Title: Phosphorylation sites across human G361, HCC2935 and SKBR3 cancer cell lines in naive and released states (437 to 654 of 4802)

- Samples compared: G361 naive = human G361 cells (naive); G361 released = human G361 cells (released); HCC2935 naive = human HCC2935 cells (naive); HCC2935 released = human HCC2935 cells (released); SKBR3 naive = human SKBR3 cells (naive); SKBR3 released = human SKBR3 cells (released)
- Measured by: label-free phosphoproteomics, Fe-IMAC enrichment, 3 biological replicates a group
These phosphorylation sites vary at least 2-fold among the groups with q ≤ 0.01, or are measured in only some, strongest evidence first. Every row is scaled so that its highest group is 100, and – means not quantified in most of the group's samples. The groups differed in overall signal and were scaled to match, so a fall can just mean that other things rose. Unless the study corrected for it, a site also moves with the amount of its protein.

gene	site	accession	name	G361 naive	G361 released	HCC2935 naive	HCC2935 released	SKBR3 naive	SKBR3 released
SYTL2	S571	Q9HCH5	Synaptotagmin-like protein 2	–	–	100	90	3	–
KIAA1671	S1800	Q9BY89	Uncharacterized protein KIAA1671	13	9	82	97	100	93
AHNAK	S5769	Q09666	Neuroblast differentiation-associated protein AHNAK	10	3	9	–	100	85
BBX	S844	Q8WY36	HMG box transcription factor BBX	100	78	26	28	15	11
JPH1	S465	Q9HDC5	Junctophilin-1	21	17	–	9	86	100
KLC3	S466	Q6P597	Kinesin light chain 3	18	16	60	100	66	63
BCL9L	S25	Q86UU0	B-cell CLL/lymphoma 9-like protein	14	14	–	52	93	100
ANLN	S323	Q9NQW6	Anillin	16	15	100	80	49	65
TNKS1BP1	S872	Q9C0C2	182 kDa tankyrase-1-binding protein	14	15	81	100	52	46
TACC2	S571	O95359	Transforming acidic coiled-coil-containing protein 2	–	–	6	–	95	100
BCL9L	S88	Q86UU0	B-cell CLL/lymphoma 9-like protein	18	15	97	100	69	84
RHBDF1	S390	Q96CC6	Inactive rhomboid protein 1	14	11	84	100	51	44
CHAF1A	S206	Q13111	Chromatin assembly factor 1 subunit A	100	86	19	16	9	11
ASAP1	S717	Q9ULH1	Arf-GAP with SH3 domain, ANK repeat and PH domain-containing protein 1	100	95	33	27	9	12
BCL9L	S750	Q86UU0	B-cell CLL/lymphoma 9-like protein	13	16	70	63	92	100
NFATC2	S221	Q13469	Nuclear factor of activated T-cells, cytoplasmic 2	–	–	100	89	7	–
MAP1S	S657	Q66K74	Microtubule-associated protein 1S	100	89	49	47	19	17
JPH1	S475 and/or S478	Q9HDC5	Junctophilin-1	15	22	5	9	76	100
WIPF2	S155	Q8TF74	WAS/WASL-interacting protein family member 2	–	–	6	7	43	100
SLC6A15	S675	Q9H2J7	Sodium-dependent neutral amino acid transporter B(0)AT2	100	84	–	–	8	6
FLNA	S1459	P21333	Filamin-A	67	75	100	97	13	21
DLG5	S1209	Q8TDM6	Disks large homolog 5	–	8	69	100	52	44
MAP7D2	S289	Q96T17	MAP7 domain-containing protein 2	80	100	18	12	12	14
ARHGAP32	S892	A7KAX9	Rho GTPase-activating protein 32	22	17	86	88	100	97
DHCR7	S14	Q9UBM7	7-dehydrocholesterol reductase	9	11	100	85	80	96
CAVIN2	S293	O95810	Caveolae-associated protein 2	–	–	39	100	3	–
DOCK5	S1834	Q9H7D0	Dedicator of cytokinesis protein 5	8	–	43	100	52	34
DOCK10	T1440	Q96BY6	Dedicator of cytokinesis protein 10	100	100	12	10	–	–
JPH1	S162	Q9HDC5	Junctophilin-1	14	12	10	13	91	100
MTCL1	S1514	Q9Y4B5	Microtubule cross-linking factor 1	100	97	49	69	13	22
MLPH	S337	Q9BV36	Melanophilin	–	100	15	12	–	9
SARG	S519	Q9BW04	Specifically androgen-regulated gene protein	–	–	100	88	6	10
JPH1	S452	Q9HDC5	Junctophilin-1	20	13	8	7	77	100
CARMIL1	S1331	Q5VZK9	F-actin-uncapping protein LRRC16A	14	12	46	70	100	71
CD274	S283	Q9NZQ7	Programmed cell death 1 ligand 1	–	–	–	100	8	6
MAP1B	S1793	P46821	Microtubule-associated protein 1B	16	4	13	100	–	–
UBE2J1	S266	Q9Y385	Ubiquitin-conjugating enzyme E2 J1	10	11	12	17	61	100
MAP4K5	S335	Q9Y4K4	Mitogen-activated protein kinase kinase kinase kinase 5	12	8	66	100	35	30
BCL9	T115	O00512	B-cell CLL/lymphoma 9 protein	100	82	22	21	13	14
EPS15L1	S255	Q9UBC2	Epidermal growth factor receptor substrate 15-like 1	100	91	51	50	13	19
GRIP1	S43	Q9Y3R0	Glutamate receptor-interacting protein 1	14	10	74	100	73	70
CDK12	S343 and/or S345	Q9NYV4	Cyclin-dependent kinase 12	15	16	34	27	57	100
CAST	S243	P20810	Calpastatin	7	4	100	31	9	11
ITPR3	S1832	Q14573	Inositol 1,4,5-trisphosphate-gated calcium channel ITPR3	16	11	32	40	68	100
ARHGAP24	S415	Q8N264	Rho GTPase-activating protein 24	100	82	10	12	–	6
PIMREG	S131	Q9BSJ6	Protein PIMREG	13	12	100	77	25	31
CNNM4	S660	Q6P4Q7	Metal transporter CNNM4	13	11	21	27	98	100
VPS13D	S1699	Q5THJ4	Intermembrane lipid transfer protein VPS13D	41	31	12	22	96	100
PLEKHA2	S184	Q9HB19	Pleckstrin homology domain-containing family A member 2	85	100	19	28	10	20
TJP1	S277	Q07157	Tight junction protein 1	18	4	100	89	–	4
CTNND1	S899	O60716	Catenin delta-1	8	6	90	100	–	–
ZNF185	S64	O15231	Zinc finger protein 185	–	–	100	76	10	14
LPIN1	S889	Q14693	Phosphatidate phosphatase LPIN1	85	73	100	85	11	–
FAM83H	S936	Q6ZRV2	Protein FAM83H	14	6	74	73	64	100
C1orf198	S175	Q9H425	Uncharacterized protein C1orf198	17	11	100	89	49	51
BCAS1	S314	O75363	Breast carcinoma-amplified sequence 1	–	–	2	4	100	85
WDR13	Y117	Q9H1Z4	WD repeat-containing protein 13	22	22	84	100	–	7
PJA1	T277	Q8NG27	E3 ubiquitin-protein ligase Praja-1	60	61	–	100	19	9
MELK	S356	Q14680	Maternal embryonic leucine zipper kinase	13	13	90	82	100	92
MSH6	S830	P52701	DNA mismatch repair protein Msh6	100	76	18	15	22	21
RAB11FIP1	S528	Q6WKZ4	Rab11 family-interacting protein 1	15	13	100	86	32	36
SARG	S560	Q9BW04	Specifically androgen-regulated gene protein	–	–	–	100	7	7
AMOTL2	S183	Q9Y2J4	Angiomotin-like protein 2	13	8	100	97	–	–
RAB7A	S72	P51149	Ras-related protein Rab-7a	89	100	29	30	15	22
LIN9	T96	Q5TKA1	Protein lin-9 homolog	14	15	54	49	85	100
PRRT3	S815	Q5FWE3	Proline-rich transmembrane protein 3	12	11	–	–	89	100
EPB41L1	S678	Q9H4G0	Band 4.1-like protein 1	–	–	72	100	9	11
RALGPS2	S422	Q86X27	Ras-specific guanine nucleotide-releasing factor RalGPS2	39	34	15	19	99	100
CTDP1	S740	Q9Y5B0	RNA polymerase II subunit A C-terminal domain phosphatase	100	71	19	19	11	12
PCDHGC3	S780	Q9UN70	Protocadherin gamma-C3	89	100	9	12	–	–
DENND4C	S1252	Q5VZ89	DENN domain-containing protein 4C	7	8	70	97	–	100
AHNAK	S5752	Q09666	Neuroblast differentiation-associated protein AHNAK	20	17	33	41	89	100
SLC20A1	S277	Q8WUM9	Sodium-dependent phosphate transporter 1	7	9	7	4	100	61
FNBP1L	S295	Q5T0N5	Formin-binding protein 1-like	17	18	34	32	100	100
BCL9L	S21	Q86UU0	B-cell CLL/lymphoma 9-like protein	6	6	58	84	98	100
NCK2	S90	O43639	Cytoplasmic protein NCK2	100	99	–	37	5	–
NAV2	S1319	Q8IVL1	Neuron navigator 2	100	89	25	–	24	15
IRF2BPL	S662	Q9H1B7	Probable E3 ubiquitin-protein ligase IRF2BPL	8	8	100	38	15	15
CEP170	S466	Q5SW79	Centrosomal protein of 170 kDa	–	–	–	100	4	5
XPO4	S521	Q9C0E2	Exportin-4	92	100	16	14	22	26
ERBB2	S1100	P04626	Receptor tyrosine-protein kinase erbB-2	3	–	5	–	–	100
MYO18A	S140	Q92614	Unconventional myosin-XVIIIa	23	18	19	19	100	78
TRAM1	S365	Q15629	Translocating chain-associated membrane protein 1	12	12	57	100	43	48
ATP13A3	S817	Q9H7F0	Polyamine-transporting ATPase 13A3	18	15	–	53	87	100
AHNAK	S5448	Q09666	Neuroblast differentiation-associated protein AHNAK	17	12	39	55	87	100
ZNRF2	S82	Q8NHG8	E3 ubiquitin-protein ligase ZNRF2	17	16	72	88	84	100
NIBAN2	S696	Q96TA1	Protein Niban 2	15	12	91	100	57	38
DAB2IP	S747	Q5VWQ8	Disabled homolog 2-interacting protein	24	16	64	72	100	91
MYO9B	T1271	Q13459	Unconventional myosin-IXb	100	79	21	4	36	33
HMGA1	T53	P17096	High mobility group protein HMG-I/HMG-Y	14	13	100	76	39	26
SH3BP4	S246	Q9P0V3	SH3 domain-binding protein 4	16	11	29	29	81	100
PI4KB	S511	Q9UBF8	Phosphatidylinositol 4-kinase beta	44	18	13	–	68	100
AHNAK	S5780	Q09666	Neuroblast differentiation-associated protein AHNAK	13	12	44	38	100	78
ZNF185	S465	O15231	Zinc finger protein 185	–	–	100	91	11	22
RHPN2/RHPN2P1	S654	Q8IUC4	Rhophilin-2	9	–	10	–	71	100
CD2AP	S514	Q9Y5K6	CD2-associated protein	16	21	100	77	19	20
SHC1	Y427	P29353	SHC-transforming protein 1	9	7	–	75	100	75
CCNL2	S369	Q96S94	Cyclin-L2	93	67	16	12	66	100
PHETA1	S213	Q8N4B1	Sesquipedalian-1	20	21	7	–	67	100
GAB2	T391	Q9UQC2	GRB2-associated-binding protein 2	98	100	54	57	14	22
THOC1	S2	Q96FV9	THO complex subunit 1	98	100	23	–	21	9
MICALL2	S153	Q8IY33	MICAL-like protein 2	17	18	100	75	18	15
MICALL2	S143	Q8IY33	MICAL-like protein 2	16	16	91	100	22	22
CHD7	S2956	Q9P2D1	Chromodomain-helicase-DNA-binding protein 7	94	100	–	5	23	18
DENND4C	S1613	Q5VZ89	DENN domain-containing protein 4C	10	13	72	100	77	–
ARVCF	S203	O00192	Splicing regulator ARVCF	19	21	98	100	10	–
RAP1GAP	S484	P47736	Rap1 GTPase-activating protein 1	74	86	22	15	100	79
PLEC	S4613	Q15149	Plectin	16	18	85	100	21	27
BCL9L	T129	Q86UU0	B-cell CLL/lymphoma 9-like protein	–	9	82	100	48	60
CHCHD3	S50	Q9NX63	MICOS complex subunit MIC19	100	67	41	39	13	14
MACROH2A1	T129	O75367	Core histone macro-H2A.1	18	15	100	83	74	67
SARG	S131	Q9BW04	Specifically androgen-regulated gene protein	–	–	70	100	9	12
H1-3	S2	P16402	Histone H1.3	42	47	9	–	62	100
IQCE	S322	Q6IPM2	IQ domain-containing protein E	89	100	41	43	12	15
TERF1	S11	P54274	Telomeric repeat-binding factor 1	33	28	17	16	90	100
SLIRP	S102	Q9GZT3	SRA stem-loop-interacting RNA-binding protein, mitochondrial	81	78	86	100	16	19
PLEKHA5	S568	Q9HAU0	Pleckstrin homology domain-containing family A member 5	100	92	55	54	9	–
MARK2	S571	Q7KZI7	Serine/threonine-protein kinase MARK2	20	15	25	29	100	74
FCHO2	S403	Q0JRZ9	F-BAR domain only protein 2	20	19	87	100	54	52
KIAA1671	S1154	Q9BY89	Uncharacterized protein KIAA1671	11	–	96	100	43	29
ZNF185	S519	O15231	Zinc finger protein 185	–	–	100	–	5	–
PALM	S124	O75781	Paralemmin-1	100	72	10	18	–	–
RAB27A	S206	P51159	Ras-related protein Rab-27A	41	46	90	100	6	–
TRPS1	S127	Q9UHF7	Zinc finger transcription factor Trps1	–	2	–	–	59	100
FOSL2	S200	P15408	Fos-related antigen 2	19	15	100	99	27	29
ADD1/ADD2/ADD3	S726	P35611	Alpha-adducin	100	92	19	32	22	15
TJP1	S178	Q07157	Tight junction protein 1	8	10	75	100	20	19
PPP1R3D	S78	O95685	Protein phosphatase 1 regulatory subunit 3D	44	42	19	21	91	100
TNKS1BP1	S1138	Q9C0C2	182 kDa tankyrase-1-binding protein	16	16	100	92	76	52
RAI14	T249	Q9P0K7	Ankycorbin	30	34	100	80	31	11
KIF2C	S192	Q99661	Kinesin-like protein KIF2C	16	18	11	11	49	100
CLTA	S105	P09496	Clathrin light chain A	20	33	9	11	100	56
CSNK1D	S382	P48730	Casein kinase I isoform delta	22	20	68	74	100	94
SNTB2	S393	Q13425	Beta-2-syntrophin	100	86	46	48	15	12
DDX21	S89	Q9NR30	Nucleolar RNA helicase 2	43	42	21	12	98	100
GRIP1	S847	Q9Y3R0	Glutamate receptor-interacting protein 1	19	14	90	100	58	74
CDK17	S180	Q00537	Cyclin-dependent kinase 17	100	72	–	17	51	61
ITPRID2	T1140	P28290	Protein ITPRID2	43	40	79	100	10	–
ACSS2	S30	Q9NR19	Acetyl-coenzyme A synthetase, cytoplasmic	17	8	79	100	30	20
PPP1R12A	S299	O14974	Protein phosphatase 1 regulatory subunit 12A	20	12	96	97	52	100
LARP1	S1040	Q6PKG0	La-related protein 1	13	12	15	18	49	100
ZNF704	S114	Q6ZNC4	Zinc finger protein 704	32	31	–	5	100	45
SEC61B	S49	P60468	Protein transport protein Sec61 subunit beta	82	100	13	14	–	–
LIMD1	S272	Q9UGP4	LIM domain-containing protein 1	6	6	12	–	42	100
DCLK1	S337	O15075	Serine/threonine-protein kinase DCLK1	100	90	8	10	–	–
SPTBN1	T2328	Q01082	Spectrin beta chain, non-erythrocytic 1	88	100	19	17	14	10
NAB2	S6	Q15742	NGFI-A-binding protein 2	96	100	11	12	–	8
LIMCH1	S303	Q9UPQ0	LIM and calponin homology domains-containing protein 1	6	–	–	100	85	55
ERBIN	S872	Q96RT1	Erbin	–	–	10	13	100	74
RBMXL1	S88	Q96E39	RNA binding motif protein, X-linked-like-1	–	100	–	7	40	23
NDRG2	S332	Q9UN36	Protein NDRG2	16	16	72	100	–	–
RAB13	S178	P51153	Ras-related protein Rab-13	99	100	16	20	40	53
NOTCH2	S2115	Q04721	Neurogenic locus notch homolog protein 2	15	16	12	–	100	80
CTNNA1/CTNNA2	T658	P35221	Catenin alpha-1	–	–	92	100	16	2
PALM	T145	O75781	Paralemmin-1	100	87	10	23	–	–
SKP1	T131	P63208	S-phase kinase-associated protein 1	81	100	38	46	12	12
LPIN1	S294	Q14693	Phosphatidate phosphatase LPIN1	53	54	47	100	8	5
PIGR	S682	P01833	Polymeric immunoglobulin receptor	–	–	36	100	10	–
TCEAL3/TCEAL6/TCEAL5	S121	Q969E4	Transcription elongation factor A protein-like 3	53	40	81	100	13	14
PML	S8	P29590	Protein PML	100	91	–	–	12	10
CALD1	S789	Q05682	Caldesmon	88	100	20	37	9	11
RBL2	T401	Q08999	Retinoblastoma-like protein 2	24	25	61	100	14	19
PTPN11	Y62	Q06124	Tyrosine-protein phosphatase non-receptor type 11	12	12	95	100	53	50
WDCP	S690	Q9H6R7	WD repeat and coiled-coil-containing protein	100	78	17	17	21	12
STRN4	S206	Q9NRL3	Striatin-4	7	–	24	19	70	100
STAU1	T372	O95793	Double-stranded RNA-binding protein Staufen homolog 1	15	18	72	63	100	94
PIEZO1	S1621	Q92508	Piezo-type mechanosensitive ion channel component 1	–	9	77	100	32	30
KIF14	S1292	Q15058	Kinesin-like protein KIF14	11	10	90	100	15	24
MADD	S1270	Q8WXG6	MAP kinase-activating death domain protein	6	7	91	100	13	87
BIN1	S303	O00499	Myc box-dependent-interacting protein 1	29	15	100	86	6	10
SARG	S133	Q9BW04	Specifically androgen-regulated gene protein	–	–	71	100	8	11
RAB11FIP1	S202	Q6WKZ4	Rab11 family-interacting protein 1	10	8	82	100	50	54
PTDSS2	S16	Q9BVG9	Phosphatidylserine synthase 2	–	100	13	20	53	62
MPZL1	S219	O95297	Myelin protein zero-like protein 1	16	19	87	100	55	–
SPAG1	S423	Q07617	Sperm-associated antigen 1	6	4	–	–	–	100
CRYBG3	S1934	Q68DQ2	Very large A-kinase anchor protein	51	46	100	84	17	31
NMI	S16	Q13287	N-myc-interactor	–	9	88	100	18	20
MAP4	T521	P27816	Microtubule-associated protein 4	100	83	29	29	24	20
FBXL20	T417	Q96IG2	F-box/LRR-repeat protein 20	16	15	7	9	100	82
CUL4A	S10	Q13619	Cullin-4A	14	13	–	43	79	100
COIL	T122	P38432	Coilin	87	100	28	31	13	18
LRRC1	S456	Q9BTT6	Leucine-rich repeat-containing protein 1	12	–	98	100	98	84
TMPO	S265	P42167	Lamina-associated polypeptide 2, isoforms beta/gamma	100	99	12	15	83	67
TPPP	S160	O94811	Tubulin polymerization-promoting protein	83	100	15	18	–	–
TNFAIP3	S573	P21580	Tumor necrosis factor alpha-induced protein 3	100	100	8	7	–	–
IQSEC1	S180	Q6DN90	IQ motif and SEC7 domain-containing protein 1	20	21	12	14	100	99
MPP7/MPP3	S290	Q5T2T1	MAGUK p55 subfamily member 7	11	–	80	100	65	55
BCL9L	S975	Q86UU0	B-cell CLL/lymphoma 9-like protein	–	7	60	100	52	42
PKP4	S314	Q99569	Plakophilin-4	20	20	88	100	28	27
MCM6	S13	Q14566	DNA replication licensing factor MCM6	16	21	100	69	20	18
TPCN1	S766	Q9ULQ1	Two pore channel protein 1	99	100	10	17	–	–
KIF4A/KIF4B	S1038	O95239	Chromosome-associated kinesin KIF4A	15	12	100	55	40	48
PXN	S258	P49023	Paxillin	4	16	91	100	57	61
PTPN1	S378	P18031	Tyrosine-protein phosphatase non-receptor type 1	97	100	14	21	16	17
TRPS1	S1085	Q9UHF7	Zinc finger transcription factor Trps1	10	10	–	–	80	100
RHBDF2	S227	Q6PJF5	Inactive rhomboid protein 2	84	100	12	20	24	13
MSX2	S91	P35548	Homeobox protein MSX-2	–	7	20	–	53	100
DOCK9	S443	Q9BZ29	Dedicator of cytokinesis protein 9	–	11	100	–	50	40
AHNAK	S220	Q09666	Neuroblast differentiation-associated protein AHNAK	14	12	42	38	100	85
AHNAK2	S294	Q8IVF2	Protein AHNAK2	5	–	74	100	–	–
RAB11FIP1	S234	Q6WKZ4	Rab11 family-interacting protein 1	–	14	95	100	56	81
TNKS1BP1	S228	Q9C0C2	182 kDa tankyrase-1-binding protein	19	17	90	95	100	63
TNS3	S901	Q68CZ2	Tensin-3	–	7	85	100	–	–
MAP1B	S1427	P46821	Microtubule-associated protein 1B	18	13	75	100	–	–
WDR13	S70	Q9H1Z4	WD repeat-containing protein 13	10	–	88	100	49	45
PRKCD	S304	Q05655	Protein kinase C delta type	33	34	15	14	–	100
RBM12B	S638	Q8IXT5	RNA-binding protein 12B	100	100	36	39	22	20
FAM83H	S925	Q6ZRV2	Protein FAM83H	23	19	92	100	73	96
MYO9A	S1299	B2RTY4	Unconventional myosin-IXa	20	16	67	100	46	50
SH3PXD2A	S515	Q5TCZ1	SH3 and PX domain-containing protein 2A	100	88	19	–	11	14
MPRIP	S977	Q6WCQ1	Myosin phosphatase Rho-interacting protein	10	10	–	100	47	48
RABGGTB	T3	P53611	Geranylgeranyl transferase type-2 subunit beta	24	18	26	17	85	100
MAP1B	S1252	P46821	Microtubule-associated protein 1B	5	–	65	100	–	–
EML4	S138	Q9HC35	Echinoderm microtubule-associated protein-like 4	16	14	100	78	18	18
SVIL	S259	O95425	Supervillin	15	7	100	84	–	–
TYSND1	T107	Q2T9J0	Peroxisomal leader peptide-processing protease	100	92	–	–	11	14
SIPA1	S74	Q96FS4	Signal-induced proliferation-associated protein 1	91	100	20	19	46	23
PRKD3	S364	O94806	Serine/threonine-protein kinase D3	100	96	11	–	–	–